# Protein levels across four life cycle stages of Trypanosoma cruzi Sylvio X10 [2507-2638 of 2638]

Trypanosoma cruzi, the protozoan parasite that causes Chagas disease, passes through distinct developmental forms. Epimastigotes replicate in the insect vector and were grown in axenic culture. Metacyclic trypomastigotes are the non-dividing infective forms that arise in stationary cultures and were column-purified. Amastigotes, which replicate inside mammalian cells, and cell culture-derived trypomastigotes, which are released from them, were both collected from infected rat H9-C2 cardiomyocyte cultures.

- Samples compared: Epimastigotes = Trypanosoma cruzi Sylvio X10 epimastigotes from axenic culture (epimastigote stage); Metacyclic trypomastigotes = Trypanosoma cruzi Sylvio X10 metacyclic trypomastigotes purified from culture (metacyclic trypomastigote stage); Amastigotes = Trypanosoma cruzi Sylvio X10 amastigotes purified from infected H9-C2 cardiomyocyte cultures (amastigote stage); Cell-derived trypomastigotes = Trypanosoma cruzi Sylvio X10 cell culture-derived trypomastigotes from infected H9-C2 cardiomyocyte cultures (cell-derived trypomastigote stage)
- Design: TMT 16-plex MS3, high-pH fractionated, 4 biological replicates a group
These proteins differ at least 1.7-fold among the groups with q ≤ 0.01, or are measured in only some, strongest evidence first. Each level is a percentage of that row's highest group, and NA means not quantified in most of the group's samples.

- Putative kinetoplast polyadenylation/uridylation factor 2 (C4B63_17g103) — Epimastigotes = 100, Metacyclic trypomastigotes = 57, Amastigotes = 65, Cell-derived trypomastigotes = 57
- Putative nucleolar RNA binding protein (C4B63_26g214) — Epimastigotes = 77, Metacyclic trypomastigotes = 48, Amastigotes = 100, Cell-derived trypomastigotes = 61
- Serine/threonine-protein phosphatase 4 regulatory subunit 1 (C3747_18g155) — Epimastigotes = 48, Metacyclic trypomastigotes = 76, Amastigotes = 100, Cell-derived trypomastigotes = 72
- Band 7 domain-containing protein (C3747_229g59) — Epimastigotes = 97, Metacyclic trypomastigotes = 100, Amastigotes = 74, Cell-derived trypomastigotes = 54
- Iron-sulfur cluster assembly protein (TCDM_14114) — Epimastigotes = 100, Metacyclic trypomastigotes = 82, Amastigotes = 73, Cell-derived trypomastigotes = 52
- Putative retrotransposon hot spot (RHS) protein (C4B63_26g126) — Epimastigotes = 100, Metacyclic trypomastigotes = 91, Amastigotes = 70, Cell-derived trypomastigotes = 57
- Uncharacterized protein (Tc00.1047053510301.40) — Epimastigotes = 99, Metacyclic trypomastigotes = 48, Amastigotes = 57, Cell-derived trypomastigotes = 100
- ATP synthase regulation protein NCA2 (TCDM_01575) — Epimastigotes = 82, Metacyclic trypomastigotes = 100, Amastigotes = 56, Cell-derived trypomastigotes = 50
- PhoD-like phosphatase metallophosphatase domain-containing protein (C4B63_4g233) — Epimastigotes = 52, Metacyclic trypomastigotes = 70, Amastigotes = 100, Cell-derived trypomastigotes = 100
- Uncharacterized protein (TCDM_02010) — Epimastigotes = 89, Metacyclic trypomastigotes = 56, Amastigotes = 100, Cell-derived trypomastigotes = 62
- GPN-loop GTPase 3 (ECC02_004962) — Epimastigotes = 100, Metacyclic trypomastigotes = 46, Amastigotes = 67, Cell-derived trypomastigotes = 89
- Putative centrin-4 (C3747_22g1374c) — Epimastigotes = 60, Metacyclic trypomastigotes = 62, Amastigotes = 100, Cell-derived trypomastigotes = 57
- Uncharacterized protein (C4B63_56g148c) — Epimastigotes = 69, Metacyclic trypomastigotes = 100, Amastigotes = 53, Cell-derived trypomastigotes = 63
- Outer arm dynein light chain 7 (C3747_2g628) — Epimastigotes = 48, Metacyclic trypomastigotes = 100, Amastigotes = 55, Cell-derived trypomastigotes = 85
- Mitochondrial processing peptidase, beta subunit, putative (Tc00.1047053511181.50) — Epimastigotes = 79, Metacyclic trypomastigotes = 100, Amastigotes = 77, Cell-derived trypomastigotes = 55
- CCHC-type domain-containing protein (Tc00.1047053510743.90) — Epimastigotes = 56, Metacyclic trypomastigotes = 65, Amastigotes = 100, Cell-derived trypomastigotes = 49
- Retrotransposon hot spot (RHS) protein (TCDM_11258) — Epimastigotes = 82, Metacyclic trypomastigotes = 100, Amastigotes = 77, Cell-derived trypomastigotes = 49
- Succinate dehydrogenase cytochrome B subunit (C4B63_18g1144c) — Epimastigotes = 46, Metacyclic trypomastigotes = 100, Amastigotes = 80, Cell-derived trypomastigotes = 80
- Uncharacterized protein (C3747_1g372) — Epimastigotes = 100, Metacyclic trypomastigotes = 99, Amastigotes = 69, Cell-derived trypomastigotes = 50
- CSD domain-containing protein (C4B63_52g137) — Epimastigotes = 100, Metacyclic trypomastigotes = 58, Amastigotes = 93, Cell-derived trypomastigotes = 47
- Mitogen-activated protein kinase (TCDM_07669) — Epimastigotes = 53, Metacyclic trypomastigotes = 67, Amastigotes = 100, Cell-derived trypomastigotes = 89
- Dynein light chain, putative (Tc00.1047053510491.20) — Epimastigotes = 51, Metacyclic trypomastigotes = 100, Amastigotes = 87, Cell-derived trypomastigotes = 82
- Putative kinesin (C4B63_17g45) — Epimastigotes = 100, Metacyclic trypomastigotes = 82, Amastigotes = 51, Cell-derived trypomastigotes = 80
- Retrotransposon hot spot (RHS) protein, putative (Tc00.1047053505997.60) — Epimastigotes = 79, Metacyclic trypomastigotes = 55, Amastigotes = 100, Cell-derived trypomastigotes = 52
- Importin N-terminal domain-containing protein (Tc00.1047053510329.170) — Epimastigotes = 50, Metacyclic trypomastigotes = 64, Amastigotes = 100, Cell-derived trypomastigotes = 78
- Putative inorganic polyphosphate/ATP-NAD kinase (C4B63_143g33) — Epimastigotes = 54, Metacyclic trypomastigotes = 70, Amastigotes = 100, Cell-derived trypomastigotes = 65
- Large ribosomal subunit protein uL22c (Tc00.1047053510525.20) — Epimastigotes = 54, Metacyclic trypomastigotes = 56, Amastigotes = 100, Cell-derived trypomastigotes = 54
- Fungal lipase-like domain-containing protein (TCDM_06491) — Epimastigotes = 100, Metacyclic trypomastigotes = 58, Amastigotes = 50, Cell-derived trypomastigotes = 72
- J domain-containing protein (MOQ_004871) — Epimastigotes = 100, Metacyclic trypomastigotes = 80, Amastigotes = 53, Cell-derived trypomastigotes = 82
- dihydrolipoyllysine-residue succinyltransferase (C4B63_6g256) — Epimastigotes = 84, Metacyclic trypomastigotes = 100, Amastigotes = 66, Cell-derived trypomastigotes = 46
- Plastid-encoded RNA polymerase subunit alpha (C3747_2g257) — Epimastigotes = 100, Metacyclic trypomastigotes = 54, Amastigotes = 62, Cell-derived trypomastigotes = 65
- Uncharacterized protein (TCDM_05287) — Epimastigotes = 70, Metacyclic trypomastigotes = 100, Amastigotes = 91, Cell-derived trypomastigotes = 51
- Uncharacterized protein (Tc00.1047053509999.70) — Epimastigotes = 100, Metacyclic trypomastigotes = 62, Amastigotes = 60, Cell-derived trypomastigotes = 56
- Trans-sialidase (TCDM_00949) — Epimastigotes = 52, Metacyclic trypomastigotes = 53, Amastigotes = 100, Cell-derived trypomastigotes = 57
- Multifunctional fusion protein (C4B63_52g143) — Epimastigotes = 54, Metacyclic trypomastigotes = 100, Amastigotes = 77, Cell-derived trypomastigotes = 65
- C3H1-type domain-containing protein (C4B63_95g32) — Epimastigotes = 70, Metacyclic trypomastigotes = 56, Amastigotes = 100, Cell-derived trypomastigotes = 60
- Protein kinase (C4B63_26g190) — Epimastigotes = 94, Metacyclic trypomastigotes = 73, Amastigotes = 100, Cell-derived trypomastigotes = 54
- Uncharacterized protein (C3747_1g162) — Epimastigotes = 60, Metacyclic trypomastigotes = 86, Amastigotes = 100, Cell-derived trypomastigotes = 50
- Importin N-terminal domain-containing protein (C4B63_8g522) — Epimastigotes = 90, Metacyclic trypomastigotes = 100, Amastigotes = 50, Cell-derived trypomastigotes = 85
- Putative Ras-related protein Rab4 (C4B63_17g22) — Epimastigotes = 77, Metacyclic trypomastigotes = 74, Amastigotes = 100, Cell-derived trypomastigotes = 53
- Serine peptidase (C4B63_42g240) — Epimastigotes = 100, Metacyclic trypomastigotes = 64, Amastigotes = 66, Cell-derived trypomastigotes = 49
- C2HC/C3H-type domain-containing protein (TCDM_07636) — Epimastigotes = 99, Metacyclic trypomastigotes = 81, Amastigotes = 100, Cell-derived trypomastigotes = 52
- Ubiquitin (TCDM_14369) — Epimastigotes = 100, Metacyclic trypomastigotes = 61, Amastigotes = 68, Cell-derived trypomastigotes = 52
- 6-phosphofructo-2-kinase/fructose-2 (TCDM_01367) — Epimastigotes = 47, Metacyclic trypomastigotes = 71, Amastigotes = 100, Cell-derived trypomastigotes = 91
- Uncharacterized protein (C4B63_12g306) — Epimastigotes = 47, Metacyclic trypomastigotes = 100, Amastigotes = 61, Cell-derived trypomastigotes = 71
- Calmodulin (CALA2) — Epimastigotes = 48, Metacyclic trypomastigotes = 77, Amastigotes = 62, Cell-derived trypomastigotes = 100
- Succinate dehydrogenase flavoprotein subunit (C4B63_10g402) — Epimastigotes = 58, Metacyclic trypomastigotes = 100, Amastigotes = 62, Cell-derived trypomastigotes = 55
- Succinate dehydrogenase subunit (C4B63_42g78) — Epimastigotes = 65, Metacyclic trypomastigotes = 100, Amastigotes = 78, Cell-derived trypomastigotes = 57
- Uncharacterized protein (Tc00.1047053510305.50) — Epimastigotes = 72, Metacyclic trypomastigotes = 78, Amastigotes = 48, Cell-derived trypomastigotes = 100
- Putative nonspecific lipid-transfer protein (C4B63_87g24) — Epimastigotes = 48, Metacyclic trypomastigotes = 91, Amastigotes = 100, Cell-derived trypomastigotes = 55
- Putative retrotransposon hot spot (RHS) protein (C4B63_119g39) — Epimastigotes = 52, Metacyclic trypomastigotes = 70, Amastigotes = 100, Cell-derived trypomastigotes = 67
- RRM domain-containing protein (ECC02_006460) — Epimastigotes = 100, Metacyclic trypomastigotes = 70, Amastigotes = 51, Cell-derived trypomastigotes = 49
- Protein HGH1 homolog (C4B63_2g388) — Epimastigotes = 100, Metacyclic trypomastigotes = 59, Amastigotes = 51, Cell-derived trypomastigotes = 88
- RanBP2-type domain-containing protein (TCDM_03548) — Epimastigotes = 100, Metacyclic trypomastigotes = 59, Amastigotes = 76, Cell-derived trypomastigotes = 51
- Nucleoporin NSP1-like C-terminal domain-containing protein (TCDM_10094) — Epimastigotes = 57, Metacyclic trypomastigotes = 87, Amastigotes = 100, Cell-derived trypomastigotes = 82
- Uncharacterized protein (C4B63_51g96) — Epimastigotes = 56, Metacyclic trypomastigotes = 100, Amastigotes = 53, Cell-derived trypomastigotes = 67
- Eukaryotic translation initiation factor 3 30 kDa subunit (C3747_45g160) — Epimastigotes = 100, Metacyclic trypomastigotes = 59, Amastigotes = 48, Cell-derived trypomastigotes = 52
- LSM domain-containing protein (C4B63_55g246c) — Epimastigotes = 100, Metacyclic trypomastigotes = 51, Amastigotes = 57, Cell-derived trypomastigotes = 60
- Uncharacterized protein (C3747_168g405c) — Epimastigotes = 51, Metacyclic trypomastigotes = 50, Amastigotes = 100, Cell-derived trypomastigotes = 49
- TNase-like domain-containing protein (C4B63_17g80) — Epimastigotes = 69, Metacyclic trypomastigotes = 58, Amastigotes = 56, Cell-derived trypomastigotes = 100
- 3-oxo-5-alpha-steroid (ECC02_002246) — Epimastigotes = 100, Metacyclic trypomastigotes = 69, Amastigotes = 50, Cell-derived trypomastigotes = 60
- Uncharacterized protein (C3747_547g6) — Epimastigotes = 68, Metacyclic trypomastigotes = 56, Amastigotes = 89, Cell-derived trypomastigotes = 100
- NIPSNAP domain-containing protein (C4B63_40g19) — Epimastigotes = 66, Metacyclic trypomastigotes = 100, Amastigotes = 78, Cell-derived trypomastigotes = 53
- Vacuolar protein sorting-associated protein 13 DH-like domain-containing protein (TCDM_08061) — Epimastigotes = 100, Metacyclic trypomastigotes = 93, Amastigotes = 49, Cell-derived trypomastigotes = 69
- Phytanoyl-CoA dioxygenase (Tc00.1047053504557.60) — Epimastigotes = 53, Metacyclic trypomastigotes = 59, Amastigotes = 100, Cell-derived trypomastigotes = 97
- Isocitrate dehydrogenase (TCDM_07659) — Epimastigotes = 52, Metacyclic trypomastigotes = 100, Amastigotes = 91, Cell-derived trypomastigotes = 84
- Dynamin N-terminal domain-containing protein (Tc00.1047053508321.60) — Epimastigotes = 85, Metacyclic trypomastigotes = 100, Amastigotes = 72, Cell-derived trypomastigotes = 56
- Uncharacterized protein (C3747_65g65) — Epimastigotes = 96, Metacyclic trypomastigotes = 100, Amastigotes = 54, Cell-derived trypomastigotes = 55
- protein disulfide-isomerase (C4B63_8g508) — Epimastigotes = 64, Metacyclic trypomastigotes = 56, Amastigotes = 94, Cell-derived trypomastigotes = 100
- Kinetoplastid membrane protein 11 (KMP-11) — Epimastigotes = 50, Metacyclic trypomastigotes = 100, Amastigotes = 72, Cell-derived trypomastigotes = 97
- Mitochondrial DNA polymerase I protein B (ECC02_004300) — Epimastigotes = 55, Metacyclic trypomastigotes = 62, Amastigotes = 100, Cell-derived trypomastigotes = 53
- Putative intraflagellar transport protein 172 (C4B63_102g74) — Epimastigotes = 54, Metacyclic trypomastigotes = 100, Amastigotes = 75, Cell-derived trypomastigotes = 70
- C3H1-type domain-containing protein (C4B63_97g15) — Epimastigotes = 80, Metacyclic trypomastigotes = 53, Amastigotes = 100, Cell-derived trypomastigotes = 63
- Adrenodoxin reductase (TCDM_04666) — Epimastigotes = 74, Metacyclic trypomastigotes = 73, Amastigotes = 100, Cell-derived trypomastigotes = 54
- Small ubiquitin protein (TCDM_14309) — Epimastigotes = 62, Metacyclic trypomastigotes = 69, Amastigotes = 100, Cell-derived trypomastigotes = 57
- Protein kinase domain-containing protein (C4B63_6g499) — Epimastigotes = 57, Metacyclic trypomastigotes = 62, Amastigotes = 71, Cell-derived trypomastigotes = 100
- C2 domain-containing protein (TCDM_11424) — Epimastigotes = 55, Metacyclic trypomastigotes = 100, Amastigotes = 84, Cell-derived trypomastigotes = 91
- C2H2-type domain-containing protein (Tc00.1047053506989.20) — Epimastigotes = 100, Metacyclic trypomastigotes = 57, Amastigotes = 94, Cell-derived trypomastigotes = 74
- Leucine-rich repeat protein (LRRP) (TCDM_06415) — Epimastigotes = 100, Metacyclic trypomastigotes = 65, Amastigotes = 55, Cell-derived trypomastigotes = 68
- Uncharacterized protein (TCDM_07480) — Epimastigotes = 57, Metacyclic trypomastigotes = 100, Amastigotes = 66, Cell-derived trypomastigotes = 64
- T-complex protein 1 subunit gamma (C4B63_16g108) — Epimastigotes = 100, Metacyclic trypomastigotes = 56, Amastigotes = 66, Cell-derived trypomastigotes = 84
- Flagellar attachment zone protein 1 conserved domain-containing protein (C4B63_9g395) — Epimastigotes = 55, Metacyclic trypomastigotes = 100, Amastigotes = 54, Cell-derived trypomastigotes = 57
- HMG box domain-containing protein (TCDM_08994) — Epimastigotes = 54, Metacyclic trypomastigotes = 100, Amastigotes = 55, Cell-derived trypomastigotes = 71
- Gamma-soluble NSF attachment protein (TCDM_04074) — Epimastigotes = 82, Metacyclic trypomastigotes = 100, Amastigotes = 74, Cell-derived trypomastigotes = 54
- Succinate dehydrogenase iron-sulfur subunit (C4B63_16g134) — Epimastigotes = 72, Metacyclic trypomastigotes = 100, Amastigotes = 71, Cell-derived trypomastigotes = 55
- Putative ras-related protein RAB5B (C3747_37g232) — Epimastigotes = 71, Metacyclic trypomastigotes = 94, Amastigotes = 100, Cell-derived trypomastigotes = 58
- Uncharacterized protein (C4B63_19g271) — Epimastigotes = 61, Metacyclic trypomastigotes = 100, Amastigotes = 54, Cell-derived trypomastigotes = 72
- FCP1 homology domain-containing protein (C3747_35g254) — Epimastigotes = 100, Metacyclic trypomastigotes = 66, Amastigotes = 75, Cell-derived trypomastigotes = 51
- nicotinate phosphoribosyltransferase (C4B63_48g23) — Epimastigotes = 52, Metacyclic trypomastigotes = 67, Amastigotes = 81, Cell-derived trypomastigotes = 100
- Poly(A)-specific ribonuclease PARN (TCDM_08160) — Epimastigotes = 100, Metacyclic trypomastigotes = 52, Amastigotes = 82, Cell-derived trypomastigotes = 59
- RRM domain-containing protein (C4B63_32g272) — Epimastigotes = 86, Metacyclic trypomastigotes = 55, Amastigotes = 100, Cell-derived trypomastigotes = 59
- Uncharacterized protein (C4B63_29g175) — Epimastigotes = 84, Metacyclic trypomastigotes = 57, Amastigotes = 100, Cell-derived trypomastigotes = 58
- 25 kDa elongation factor 1-beta (P34827) — Epimastigotes = 74, Metacyclic trypomastigotes = 61, Amastigotes = 56, Cell-derived trypomastigotes = 100
- Nucleoporin (TCDM_02035) — Epimastigotes = 65, Metacyclic trypomastigotes = 88, Amastigotes = 100, Cell-derived trypomastigotes = 56
- Kinase binding protein CGI-121 (C4B63_187g30) — Epimastigotes = 72, Metacyclic trypomastigotes = 57, Amastigotes = 100, Cell-derived trypomastigotes = 66
- Fe2OG dioxygenase domain-containing protein (TCDM_06638) — Epimastigotes = 100, Metacyclic trypomastigotes = 75, Amastigotes = 55, Cell-derived trypomastigotes = 65
- Uncharacterized protein (TCDM_00673) — Epimastigotes = 88, Metacyclic trypomastigotes = 58, Amastigotes = 69, Cell-derived trypomastigotes = 100
- valine--tRNA ligase (TCDM_14317) — Epimastigotes = 79, Metacyclic trypomastigotes = 55, Amastigotes = 71, Cell-derived trypomastigotes = 100
- Putative cytochrome c1, heme protein, mitochondrial (C4B63_87g12) — Epimastigotes = 100, Metacyclic trypomastigotes = 98, Amastigotes = 56, Cell-derived trypomastigotes = 55
- Uncharacterized protein (C4B63_61g72) — Epimastigotes = 56, Metacyclic trypomastigotes = 100, Amastigotes = 62, Cell-derived trypomastigotes = 85
- rRNA 2'-O-methyltransferase fibrillarin (C4B63_57g88) — Epimastigotes = 100, Metacyclic trypomastigotes = 53, Amastigotes = 88, Cell-derived trypomastigotes = 68
- Ubiquitin-like modifier-activating enzyme 5 (C4B63_26g266) — Epimastigotes = 79, Metacyclic trypomastigotes = 55, Amastigotes = 70, Cell-derived trypomastigotes = 100
- Uncharacterized protein (TCDM_02171) — Epimastigotes = 100, Metacyclic trypomastigotes = 57, Amastigotes = 92, Cell-derived trypomastigotes = 57
- Uncharacterized protein (C4B63_18g295) — Epimastigotes = 83, Metacyclic trypomastigotes = 56, Amastigotes = 100, Cell-derived trypomastigotes = 71
- RNA polymerase-like protein (TCDM_14514) — Epimastigotes = 100, Metacyclic trypomastigotes = 86, Amastigotes = 90, Cell-derived trypomastigotes = 56
- SB domain-containing protein (TCDM_04417) — Epimastigotes = 68, Metacyclic trypomastigotes = 52, Amastigotes = 100, Cell-derived trypomastigotes = 56
- Adenosine kinase (C4B63_42g63) — Epimastigotes = 100, Metacyclic trypomastigotes = 63, Amastigotes = 55, Cell-derived trypomastigotes = 70
- Lysine decarboxylase-like protein (Tc00.1047053510817.60) — Epimastigotes = 100, Metacyclic trypomastigotes = 67, Amastigotes = 53, Cell-derived trypomastigotes = 59
- Nuclear lim interactor-interacting factor (TCDM_03710) — Epimastigotes = 54, Metacyclic trypomastigotes = 85, Amastigotes = 81, Cell-derived trypomastigotes = 100
- Heat shock protein DNAJ (TCDM_01954) — Epimastigotes = 100, Metacyclic trypomastigotes = 86, Amastigotes = 75, Cell-derived trypomastigotes = 54
- Uncharacterized protein (TCDM_03071) — Epimastigotes = 100, Metacyclic trypomastigotes = 73, Amastigotes = 76, Cell-derived trypomastigotes = 55
- SURP motif domain-containing protein (C4B63_12g297) — Epimastigotes = 86, Metacyclic trypomastigotes = 54, Amastigotes = 100, Cell-derived trypomastigotes = 61
- Uncharacterized protein (C4B63_20g61) — Epimastigotes = 100, Metacyclic trypomastigotes = 88, Amastigotes = 92, Cell-derived trypomastigotes = 57
- inositol-polyphosphate 5-phosphatase (C3747_44g138) — Epimastigotes = 54, Metacyclic trypomastigotes = 87, Amastigotes = 100, Cell-derived trypomastigotes = 75
- Uncharacterized protein (Tc00.1047053509627.40) — Epimastigotes = 57, Metacyclic trypomastigotes = 100, Amastigotes = 68, Cell-derived trypomastigotes = 62
- Uncharacterized protein (C4B63_25g321) — Epimastigotes = 58, Metacyclic trypomastigotes = 100, Amastigotes = 58, Cell-derived trypomastigotes = 63
- Uncharacterized protein (C4B63_70g114) — Epimastigotes = 58, Metacyclic trypomastigotes = 100, Amastigotes = 54, Cell-derived trypomastigotes = 72
- C2 NT-type domain-containing protein (TCDM_07681) — Epimastigotes = 55, Metacyclic trypomastigotes = 61, Amastigotes = 94, Cell-derived trypomastigotes = 100
- Uncharacterized protein (TCDM_04036) — Epimastigotes = 93, Metacyclic trypomastigotes = 60, Amastigotes = 100, Cell-derived trypomastigotes = 56
- NADPH-dependent FMN/FAD containing oxidoreductase, putative (Tc00.1047053510877.120) — Epimastigotes = 100, Metacyclic trypomastigotes = 57, Amastigotes = 57, Cell-derived trypomastigotes = 64
- Large ribosomal subunit protein uL29m (TCDM_07811) — Epimastigotes = 92, Metacyclic trypomastigotes = 100, Amastigotes = 59, Cell-derived trypomastigotes = 55
- Uncharacterized protein (C4B63_34g106) — Epimastigotes = 88, Metacyclic trypomastigotes = 100, Amastigotes = 97, Cell-derived trypomastigotes = 55
- Histone H2A (h2a) — Epimastigotes = 100, Metacyclic trypomastigotes = 55, Amastigotes = 74, Cell-derived trypomastigotes = 77
- Transmembrane protein, conserved (ECC02_000638) — Epimastigotes = 100, Metacyclic trypomastigotes = 56, Amastigotes = 60, Cell-derived trypomastigotes = 64
- Uncharacterized protein (Tc00.1047053507089.240) — Epimastigotes = 56, Metacyclic trypomastigotes = 97, Amastigotes = 68, Cell-derived trypomastigotes = 100
- mRNA (guanine-N(7))-methyltransferase (TCDM_01234) — Epimastigotes = 57, Metacyclic trypomastigotes = 100, Amastigotes = 70, Cell-derived trypomastigotes = 91
- Enkurin domain-containing protein (C3747_34g67) — Epimastigotes = 100, Metacyclic trypomastigotes = 56, Amastigotes = 94, Cell-derived trypomastigotes = 88
- Zinc-binding phosphatase, putative (Tc00.1047053510635.50) — Epimastigotes = 100, Metacyclic trypomastigotes = 57, Amastigotes = 67, Cell-derived trypomastigotes = 58
- DUF2779 domain-containing protein (C3747_43g82) — Epimastigotes = 61, Metacyclic trypomastigotes = 72, Amastigotes = 100, Cell-derived trypomastigotes = 56
- RNA uridylyltransferase (C4B63_57g111) — Epimastigotes = 100, Metacyclic trypomastigotes = 57, Amastigotes = 58, Cell-derived trypomastigotes = 62
- Importin N-terminal domain-containing protein (C4B63_20g226) — Epimastigotes = 81, Metacyclic trypomastigotes = 84, Amastigotes = 57, Cell-derived trypomastigotes = 100
- Serine aminopeptidase S33 domain-containing protein (C3747_1g766) — Epimastigotes = 100, Metacyclic trypomastigotes = 66, Amastigotes = 57, Cell-derived trypomastigotes = 63